## Zymomonas mobilis ZM4 proteome during the shift from ammonium to nitrogen fixation (rows 1–138 of 277)

Zymomonas mobilis cells grown anaerobically on glucose with ammonium were moved into medium with only a small ammonium carryover. As the ammonium ran out, the cells had to start fixing N2 gas, and they were sampled over six hours. Parallel cultures in ammonium-replete medium served as controls. Nitrogen fixation needs nitrogenase, which is built from the NifH, NifD and NifK proteins, along with many proteins that assemble its iron-molybdenum cofactor.

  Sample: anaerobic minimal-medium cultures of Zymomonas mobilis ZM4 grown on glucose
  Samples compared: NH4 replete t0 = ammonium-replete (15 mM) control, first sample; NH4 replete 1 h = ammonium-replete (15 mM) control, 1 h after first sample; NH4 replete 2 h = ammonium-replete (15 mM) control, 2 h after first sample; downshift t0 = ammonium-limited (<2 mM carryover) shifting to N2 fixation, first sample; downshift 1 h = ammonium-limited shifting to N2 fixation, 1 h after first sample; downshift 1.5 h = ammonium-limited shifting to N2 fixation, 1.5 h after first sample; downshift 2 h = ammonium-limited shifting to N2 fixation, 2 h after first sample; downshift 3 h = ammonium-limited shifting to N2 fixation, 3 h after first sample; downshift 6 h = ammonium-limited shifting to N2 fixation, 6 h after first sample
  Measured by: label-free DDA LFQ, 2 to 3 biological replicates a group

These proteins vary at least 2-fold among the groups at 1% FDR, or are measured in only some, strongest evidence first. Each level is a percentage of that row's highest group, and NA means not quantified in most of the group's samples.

| gene name | protein | NH4 replete t0 | NH4 replete 1 h | NH4 replete 2 h | downshift t0 | downshift 1 h | downshift 1.5 h | downshift 2 h | downshift 3 h | downshift 6 h |
| --- | --- | --- | --- | --- | --- | --- | --- | --- | --- | --- |
| ZMO2009 | DUF465 domain-containing protein | <1 | <1 | <1 | <1 | 8 | 26 | 50 | 90 | 100 |
| ZMO1835 | Homocitrate synthase | 5 | 5 | 4 | 7 | 14 | 33 | 53 | 84 | 100 |
| ZMO1020 | ornithine decarboxylase | 72 | 83 | 100 | 44 | 1 | <1 | 1 | 6 | 13 |
| ZMO1832 | Iron-sulfur cluster assembly accessory protein | 7 | 6 | 3 | 9 | 59 | 92 | 87 | 100 | 65 |
| ZMO1829 | Nitrogen fixation protein | 8 | 6 | 4 | 10 | 9 | 18 | 26 | 62 | 100 |
| ZMO1631 | TonB-dependent siderophore receptor | <1 | <1 | 9 | <1 | 16 | 18 | 21 | 26 | 100 |
| ZMO1837 | Putative pyrophosphorylase ModD | 6 | 6 | 5 | 9 | 11 | 20 | 26 | 43 | 100 |
| ZMO1834 | Cysteine desulfurase | 8 | 8 | 7 | 8 | 14 | 24 | 36 | 56 | 100 |
| ZMO1417 | DEAD/DEAH box helicase domain protein | 100 | 99 | 94 | 89 | 47 | 25 | 16 | 9 | 15 |
| ZMO1833 | Nitrogen-fixing NifU domain protein | 7 | 7 | 5 | 7 | 47 | 74 | 71 | 83 | 100 |
| ZMO1826 | Nitrogenase iron-molybdenum cofactor biosynthesis protein NifE | 12 | 12 | 9 | 14 | 15 | 45 | 66 | 100 | 88 |
| ZMO2028 | Ferredoxin III | 8 | 8 | 6 | 9 | 11 | 17 | 27 | 47 | 100 |
| ZMO0604 | Flagellin domain protein | 100 | 94 | 79 | 86 | 12 | 5 | 7 | 20 | 25 |
| ZMO1828 | Nitrogen fixation protein NifX | 9 | 8 | 6 | 10 | 11 | 19 | 32 | 63 | 100 |
| ZMO0038 |  | 14 | 16 | 19 | 8 | 19 | 51 | 77 | 100 | 90 |
| ZMO1825 | Nitrogenase molybdenum-iron protein beta chain | 9 | 8 | 6 | 10 | 12 | 18 | 26 | 48 | 100 |
| ZMO1827 | Nitrogenase iron-molybdenum cofactor biosynthesis protein NifN | 12 | 11 | 10 | 14 | 14 | 32 | 58 | 90 | 100 |
| ZMO0133 | Sel1 domain protein repeat-containing protein | 100 | 95 | 85 | 68 | 54 | 45 | 36 | 27 | 7 |
| ZMO1403 | Peptidase M23 | 9 | 11 | 15 | 11 | 7 | 5 | 7 | 11 | 100 |
| ZMO1824 | Nitrogenase protein alpha chain | 10 | 9 | 7 | 11 | 17 | 24 | 31 | 52 | 100 |
| ZMO1851 | Flavodoxin | <1 | 1 | 5 | <1 | 6 | 8 | 16 | 23 | 100 |
| nifW | Nitrogenase-stabilizing/protective protein NifW | 11 | 11 | 8 | 18 | 23 | 42 | 54 | 71 | 100 |
| ZMO1820 | Nitrogen fixation protein FixT | 10 | 10 | 9 | 13 | 15 | 35 | 37 | 57 | 100 |
| ZMO1822 | TonB-dependent siderophore receptor | <1 | <1 | 9 | 1 | 19 | 18 | 14 | 33 | 100 |
| nifH | Nitrogenase iron protein | 13 | 13 | 10 | 17 | 22 | 31 | 40 | 60 | 100 |
| ZMO1821 | SIR2-like domain-containing protein | 13 | 13 | 11 | 16 | 17 | 24 | 28 | 46 | 100 |
| ZMO0469 | Uncharacterized protein | 80 | 90 | 100 | 66 | 22 | 7 | 5 | 24 | 56 |
| ZMO1530 | KpsF/GutQ family protein | 88 | 86 | 100 | 84 | 29 | 16 | 12 | 18 | 42 |
| ZMO1817 | FeMo cofactor biosynthesis protein NifB | 20 | 19 | 15 | 25 | 43 | 57 | 69 | 85 | 100 |
| ZMO1355 | ABC transporter related protein | 91 | 100 | 96 | 87 | 71 | 44 | 25 | 15 | 17 |
| ZMO1819 | NifZ family protein | 16 | 10 | 9 | 19 | 23 | 36 | 43 | 71 | 100 |
| ZMO0508 | GCN5-related N-acetyltransferase | 81 | 75 | 64 | 100 | 18 | 11 | 11 | 24 | 48 |
| miaB | tRNA-2-methylthio-N(6)-dimethylallyladenosine synthase | 98 | 100 | 97 | 95 | 76 | 58 | 42 | 28 | 16 |
| rpsQ | Small ribosomal subunit protein uS17 | 76 | 83 | 100 | 47 | 58 | 47 | 36 | 24 | 13 |
| ZMO1581 | Antibiotic biosynthesis monooxygenase | 66 | 75 | 100 | 57 | 57 | 34 | 20 | 11 | 53 |
| ZMO1848 | Periplasmic binding protein | 28 | 26 | 21 | 48 | 57 | 71 | 78 | 95 | 100 |
| ZMO1607 | Septum formation initiator | 84 | 85 | 84 | 81 | 27 | 6 | 11 | 41 | 100 |
| rimP | Ribosome maturation factor RimP | 97 | 100 | 98 | 84 | 68 | 50 | 40 | 28 | 23 |
| ZMO1186 | Lytic transglycosylase catalytic | 43 | 45 | 45 | 51 | 27 | 17 | 25 | 48 | 100 |
| ZMO0740 | CsbD family protein | 17 | 17 | 21 | 18 | 27 | 37 | 52 | 73 | 100 |
| dxs2 | 1-deoxy-D-xylulose-5-phosphate synthase 2 | 89 | 96 | 100 | 86 | 51 | 32 | 23 | 18 | 24 |
| ZMO1831 | NifQ family protein | 18 | 15 | 11 | 22 | 18 | 33 | 39 | 80 | 100 |
| dnaA | Chromosomal replication initiator protein DnaA | 98 | 97 | 100 | 96 | 68 | 41 | 35 | 17 | 32 |
| ZMO0309 | Uncharacterized oxidoreductase YghA | 16 | 17 | 23 | 16 | 30 | 40 | 46 | 60 | 100 |
| adhA | Alcohol dehydrogenase 1 | 12 | 14 | 26 | 8 | 11 | 17 | 21 | 39 | 100 |
| ZMO0824 | Uncharacterized protein | 84 | 92 | 90 | 100 | 30 | 16 | 23 | 50 | 89 |
| ZMO1071 | MiaB-like tRNA modifying enzyme | 96 | 100 | 96 | 85 | 74 | 66 | 54 | 40 | 24 |
| ZMO1754 | Aldehyde Dehydrogenase | 16 | 17 | 25 | 16 | 36 | 48 | 46 | 50 | 100 |
| ZMO0221 | Transcriptional regulator, CarD family | 100 | 99 | 93 | 92 | 65 | 38 | 30 | 28 | 42 |
| ZMO0069 | Major tail tube protein | 67 | 51 | 35 | 100 | 18 | 13 | 17 | 35 | 23 |
| trpR | NAD(P)H dehydrogenase (quinone) | 23 | 27 | 31 | 24 | 29 | 37 | 45 | 55 | 100 |
| ZMO0122 | Uncharacterized protein | 24 | 29 | 48 | 20 | 42 | 78 | 96 | 87 | 100 |
| ZMO1271 | uroporphyrinogen-III C-methyltransferase | 81 | 79 | 100 | 82 | 74 | 58 | 49 | 30 | 26 |
| ZMO0915 | P-type Cu(+) transporter | 27 | 28 | 33 | 29 | 34 | 39 | 43 | 55 | 100 |
| ZMO0998 |  | 24 | 25 | 32 | 21 | 29 | 36 | 49 | 62 | 100 |
| ZMO1815 | TonB-dependent siderophore receptor | 28 | 31 | 24 | 60 | 63 | 73 | 75 | 100 | 95 |
| ybeY | Endoribonuclease YbeY | 97 | 100 | 88 | 96 | 68 | 51 | 34 | 30 | 15 |
| ZMO0605 | Flagellar hook-associated protein 1 | 100 | 98 | 85 | 92 | 51 | 33 | 28 | 37 | 49 |
| sacA | Sucrose-6-phosphate hydrolase | 28 | 28 | 33 | 27 | 35 | 41 | 49 | 57 | 100 |
| ZMO1026 | Uncharacterized protein | 79 | 85 | 100 | 80 | 39 | 24 | 21 | 27 | 25 |
| ZMO0693 | OsmC family protein | 29 | 30 | 46 | 24 | 32 | 34 | 41 | 50 | 100 |
| ZMO0694 | YfdX protein | 20 | 27 | 40 | 21 | 31 | 37 | 45 | 58 | 100 |
| ZMO1449 | Mannitol dehydrogenase domain protein | 31 | 32 | 30 | 27 | 31 | 38 | 42 | 55 | 100 |
| ZMO0026 | Sel1 domain protein repeat-containing protein | 100 | 96 | 89 | 99 | 97 | 81 | 71 | 53 | 28 |
| ZMO1373 | Uncharacterized protein | 10 | 12 | 24 | 13 | 23 | 37 | 32 | 38 | 100 |
| ZMO1298 | TonB-dependent receptor plug | 30 | 33 | 27 | 50 | 63 | 73 | 78 | 100 | 88 |
| ZMO1812 |  | 31 | 32 | 31 | 32 | 40 | 52 | 59 | 68 | 100 |
| ZMO0918 | Catalase | 22 | 26 | 37 | 24 | 36 | 43 | 44 | 48 | 100 |
| ZMO1811 |  | 28 | 29 | 23 | 33 | 32 | 40 | 54 | 70 | 100 |
| ZMO0037 | PTS IIA-like nitrogen-regulatory protein PtsN | 34 | 36 | 51 | 29 | 37 | 50 | 62 | 75 | 100 |
| ZMO1846 | ABC transporter related protein | 29 | 29 | 26 | 56 | 61 | 70 | 79 | 90 | 100 |
| cheD | Probable chemoreceptor glutamine deamidase CheD | 87 | 100 | 84 | 84 | 48 | 35 | 22 | 22 | 16 |
| ZMO1622 |  | 89 | 93 | 100 | 75 | 57 | 47 | 39 | 33 | 32 |
| ZMOp124 |  | 97 | 99 | 100 | 91 | 72 | 51 | 40 | 32 | 28 |
| ZMO1242 | Uncharacterized protein ZMO1242 | 89 | 100 | 85 | 86 | 34 | 19 | 16 | 23 | 37 |
| ZMO1382 | Aminotransferase class-III | 22 | 16 | 35 | 28 | 36 | 41 | 45 | 89 | 100 |
| ZMO1797 |  | 99 | 100 | 95 | 84 | 76 | 69 | 57 | 45 | 32 |
| rimO | Ribosomal protein uS12 methylthiotransferase RimO | 94 | 100 | 96 | 80 | 77 | 73 | 71 | 58 | 33 |
| ZMO0318 | Short-chain dehydrogenase/reductase SDR | 37 | 42 | 56 | 33 | 41 | 44 | 50 | 59 | 100 |
| ZMOp121 |  | 96 | 98 | 100 | 94 | 59 | 33 | 32 | 50 | 83 |
| ZMO1007 | Uncharacterized protein | 29 | 31 | 33 | 27 | 31 | 42 | 48 | 65 | 100 |
| ZMOp129 |  | 97 | 95 | 100 | 94 | 87 | 71 | 65 | 46 | 31 |
| ZMO1809 |  | 28 | 29 | 30 | 27 | 32 | 36 | 44 | 57 | 100 |
| ZMO0124 | ATPase-like protein | 91 | 96 | 100 | 88 | 81 | 69 | 58 | 44 | 31 |
| ZMO1787 | Uncharacterized protein | 51 | 63 | 100 | 90 | 51 | 25 | 23 | 23 | 19 |
| ZMO0916 | Heavy metal transport/detoxification protein | 35 | 34 | 33 | 36 | 40 | 45 | 51 | 61 | 100 |
| ZMO1304 | YbjN domain-containing protein | 100 | 60 | 72 | 98 | 45 | 30 | 22 | 31 | 39 |
| ZMO0606 | Flagellar protein FlgJ N-terminal domain-containing protein | 100 | 79 | 63 | 89 | 25 | 24 | 34 | 55 | 59 |
| ZMO0809 | UPF0235 protein ZMO0809 | 91 | 100 | 96 | 72 | 69 | 50 | 38 | 28 | 29 |
| ZMO1540 | FeoA family protein | 19 | 21 | 36 | 21 | 49 | 48 | 49 | 58 | 100 |
| ZMO0894 | NERD domain protein | 82 | 100 | 89 | 81 | 72 | 58 | 49 | 44 | 30 |
| ZMO1842 | FAD:protein FMN transferase | 49 | 38 | 36 | 100 | 52 | 31 | 30 | 39 | 30 |
| ZMO0506 | Class I peptide chain release factor | 98 | 87 | 100 | 83 | 57 | 49 | 43 | 39 | 17 |
| ZMO1025 | Anaerobic ribonucleoside-triphosphate reductase | 98 | 100 | 99 | 97 | 82 | 69 | 57 | 47 | 36 |
| ZMO1402 | Iron-sulfur cluster assembly accessory protein | 86 | 98 | 82 | 100 | 72 | 40 | 28 | 28 | 57 |
| ZMO0674 | Cupin domain-containing protein | 25 | 30 | 39 | 26 | 37 | 59 | 70 | 77 | 100 |
| ZMO1841 | Positive regulator of sigma E, RseC/MucC | 35 | 33 | 30 | 51 | 29 | 34 | 44 | 61 | 100 |
| ZMO1198 | 5-aminolevulinate synthase | 100 | 92 | 74 | 93 | 42 | 28 | 28 | 35 | 51 |
| ZMO0208 | GCN5-related N-acetyltransferase | 55 | 69 | 83 | 23 | 34 | 24 | 27 | 33 | 100 |
| ZMO1008 | FAD linked oxidase domain protein | 47 | 45 | 40 | 62 | 66 | 71 | 77 | 86 | 100 |
| ZMO1838 | TOBE domain protein | 45 | 34 | 23 | 90 | 51 | 68 | 74 | 100 | 36 |
| glmM | Phosphoglucosamine mutase | 99 | 97 | 100 | 95 | 88 | 79 | 66 | 54 | 37 |
| ZMO1541 | Ferrous iron transport protein B | 20 | 21 | 33 | 21 | 37 | 42 | 43 | 52 | 100 |
| ZMO1117 | Glutamate synthase [NADPH] large chain | 97 | 100 | 92 | 70 | 60 | 60 | 59 | 56 | 42 |
| obg | GTPase Obg | 100 | 97 | 99 | 99 | 83 | 72 | 59 | 47 | 40 |
| ZMO0629 | Flagellin | 61 | 59 | 52 | 62 | 45 | 32 | 37 | 61 | 100 |
| ZMO0286 | 26 kDa periplasmic immunogenic protein | 27 | 33 | 53 | 28 | 42 | 47 | 53 | 63 | 100 |
| ZMO1287 | Glycosyl transferase group 1 | 100 | 91 | 86 | 88 | 68 | 59 | 51 | 44 | 31 |
| ZMO1808 | Uncharacterized protein | 37 | 36 | 37 | 32 | 32 | 44 | 57 | 73 | 100 |
| ZMO1127 | tRNA-dihydrouridine synthase | 100 | 98 | 96 | 97 | 81 | 71 | 59 | 50 | 37 |
| ZMO0560 | Aminotransferase class I and II | 50 | 44 | 39 | 88 | 97 | 100 | 97 | 98 | 85 |
| ZMO1462 | Thiamine pyrimidine synthase | 92 | 72 | 66 | 100 | 91 | 85 | 75 | 70 | 30 |
| ZMO1816 | Nif-specific regulatory protein | 49 | 43 | 37 | 74 | 87 | 96 | 100 | 96 | 82 |
| ZMO1810 |  | 37 | 33 | 35 | 39 | 38 | 44 | 44 | 61 | 100 |
| ZMO1380 | Transcriptional regulator, AraC family | 21 | 27 | 22 | 46 | 54 | 64 | 72 | 100 | 45 |
| ZMO0874 | Hopanoid biosynthesis associated radical SAM protein HpnH | 94 | 95 | 100 | 89 | 84 | 82 | 75 | 62 | 41 |
| ZMO2031 |  | 100 | 92 | 82 | 78 | 62 | 43 | 31 | 20 | 35 |
| ZMO1586 | Bacterioferritin | 52 | 46 | 44 | 55 | 60 | 63 | 73 | 75 | 100 |
| ZMO1179 | Uncharacterized RNA methyltransferase ZMO1179 | 89 | 100 | 91 | 78 | 74 | 69 | 61 | 50 | 38 |
| ZMO1372 | Short-chain dehydrogenase/reductase SDR | 21 | 28 | 41 | 22 | 30 | 25 | 29 | 42 | 100 |
| ZMO1057 | GCN5-related N-acetyltransferase | 68 | 86 | 100 | 58 | 55 | 56 | 54 | 46 | 36 |
| ZMO0631 | Sigma54 specific transcriptional regulator, Fis family | 56 | 50 | 35 | 63 | 55 | 83 | 100 | 90 | 32 |
| ZMO1495 | Corrinoid adenosyltransferase | 81 | 84 | 68 | 100 | 72 | 59 | 52 | 53 | 32 |
| ZMO0572 | ABC transporter, conserved site | 34 | 38 | 48 | 36 | 45 | 54 | 59 | 68 | 100 |
| ZMO0636 | Flagellar assembly protein FliH | 99 | 92 | 73 | 100 | 77 | 58 | 53 | 50 | 41 |
| ZMO1705 | Thioredoxin domain protein | 41 | 39 | 44 | 45 | 51 | 55 | 54 | 61 | 100 |
| ZMO0652 | Flagellar secretion chaperone FliS | 95 | 99 | 100 | 88 | 82 | 64 | 52 | 37 | 38 |
| ZMO1113 | FAD-dependent pyridine nucleotide-disulfide oxidoreductase | 46 | 55 | 73 | 39 | 48 | 49 | 58 | 63 | 100 |
| ZMO0868 | Hopene-associated glycosyltransferase HpnB | 99 | 97 | 93 | 100 | 94 | 77 | 72 | 56 | 40 |
| ZMO1350 | Molybdopterin binding domain protein | 44 | 49 | 50 | 48 | 51 | 59 | 64 | 76 | 100 |
| ZMOp331 |  | 100 | 84 | 83 | 91 | 33 | 26 | 33 | 53 | 65 |
| dxs1 | 1-deoxy-D-xylulose-5-phosphate synthase 1 | 79 | 92 | 100 | 83 | 44 | 37 | 28 | 24 | 29 |
| ZMO1490 | Outer membrane protein beta-barrel domain-containing protein | 94 | 100 | 94 | 86 | 45 | 38 | 31 | 40 | 52 |
| ZMO0902 | TonB-dependent receptor | 9 | 14 | 24 | 16 | 51 | 55 | 49 | 58 | 100 |
| clpS | ATP-dependent Clp protease adapter protein ClpS | 93 | 76 | 72 | 100 | 84 | 64 | 55 | 37 | 38 |
| ZMO1922 | Capsule polysaccharide biosynthesis protein | 96 | 99 | 100 | 97 | 80 | 73 | 62 | 52 | 42 |
| ZMO0638 | Uncharacterized protein | 97 | 100 | 87 | 91 | 58 | 40 | 39 | 57 | 48 |
| ZMO0137 | Sel1 domain protein repeat-containing protein | 92 | 100 | 96 | 86 | 83 | 74 | 66 | 62 | 39 |

Nitrogenase subunits (NifH, and the alpha and beta chains of the MoFe protein) rise steadily through the downshift, together with cofactor-assembly proteins, homocitrate synthase, ferredoxin III, flavodoxin and siderophore receptors. These proteins stay low in the ammonium-replete controls. Flagellin and ornithine decarboxylase drop sharply within the first hour or two, in line with reduced motility and biosynthesis as the cells become limited for nitrogen.